# Metabolites across colloform, pustular and smooth stromatolite-forming microbial mats from Shark Bay, Western Australia (LC-MS positive mode)

Three morphologically distinct microbial mats that build stromatolites were cut from Hamelin Pool, a hypersaline embayment of Shark Bay, Western Australia. Each mat type is a layered community of cyanobacteria, other bacteria and archaea that traps sediment and precipitates carbonate. Samples were preserved in RNAlater in the field, frozen, and profiled by reversed-phase LC-MS in positive ion mode.

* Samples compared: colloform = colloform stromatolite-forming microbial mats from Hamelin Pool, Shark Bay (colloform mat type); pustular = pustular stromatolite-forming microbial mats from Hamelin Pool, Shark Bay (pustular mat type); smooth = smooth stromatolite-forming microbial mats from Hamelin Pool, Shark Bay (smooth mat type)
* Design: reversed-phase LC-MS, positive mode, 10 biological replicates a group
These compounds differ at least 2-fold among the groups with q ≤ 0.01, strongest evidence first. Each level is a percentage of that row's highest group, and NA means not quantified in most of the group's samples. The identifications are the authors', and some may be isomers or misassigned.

{"molecule": "Hexose disaccharide", "colloform": 17, "pustular": 100, "smooth": 16}
{"molecule": "5-Hydroxymethylfurfural", "colloform": 18, "pustular": 100, "smooth": 19}
{"molecule": "Tyramine", "colloform": 100, "pustular": 18, "smooth": 94}
{"molecule": "Leucylproline", "colloform": 100, "pustular": 19, "smooth": 66}
{"molecule": "Proline", "colloform": 100, "pustular": 7, "smooth": 63}
{"molecule": "Trigonelline", "colloform": 100, "pustular": 30, "smooth": 100}
{"molecule": "Glycylleucine", "colloform": 100, "pustular": 23, "smooth": 99}
{"molecule": "Adenosine", "colloform": 57, "pustular": 100, "smooth": 4}
{"molecule": "Guanine", "colloform": 92, "pustular": 27, "smooth": 100}
{"molecule": "Pantothenic acid", "colloform": 96, "pustular": 32, "smooth": 100}
{"molecule": "Leucine", "colloform": 100, "pustular": 36, "smooth": 62}
{"molecule": "Erythritol", "colloform": 44, "pustular": 100, "smooth": 44}
{"molecule": "Choline", "colloform": 100, "pustular": 40, "smooth": 56}
{"molecule": "N-Acetylputrescine", "colloform": 48, "pustular": 100, "smooth": 63}
{"molecule": "4-Guanidinobutanoic acid", "colloform": 100, "pustular": 29, "smooth": 77}
{"molecule": "Alanine or Sarcosine", "colloform": 39, "pustular": 100, "smooth": 38}
{"molecule": "Deoxyuridine", "colloform": 100, "pustular": 43, "smooth": 85}
{"molecule": "N-Acetylglutamic acid", "colloform": 45, "pustular": 100, "smooth": 48}
{"molecule": "Uric acid", "colloform": 100, "pustular": 24, "smooth": 43}
{"molecule": "Pipecolic acid", "colloform": 80, "pustular": 43, "smooth": 100}
{"molecule": "Adenine", "colloform": 85, "pustular": 40, "smooth": 100}
{"molecule": "Allothreonine", "colloform": 33, "pustular": 100, "smooth": 39}
{"molecule": "5'-Deoxyadenosine", "colloform": 51, "pustular": 41, "smooth": 100}
{"molecule": "3-Amino-5-hydroxybenzoic acid", "colloform": 45, "pustular": 100, "smooth": 41}

The pustular mat has markedly lower proline, leucine, tyramine, glycylleucine, leucylproline and trigonelline than the colloform mat, but the highest levels of a hexose disaccharide, erythritol, 5-hydroxymethylfurfural and alanine or sarcosine. Compatible solutes such as trigonelline and choline are expected in mats from hypersaline water. The samples were kept in RNAlater at -20°C for two weeks in the field before storage at -80°C, so some small metabolites may have leaked or degraded, and the names are library matches that cannot separate isomers.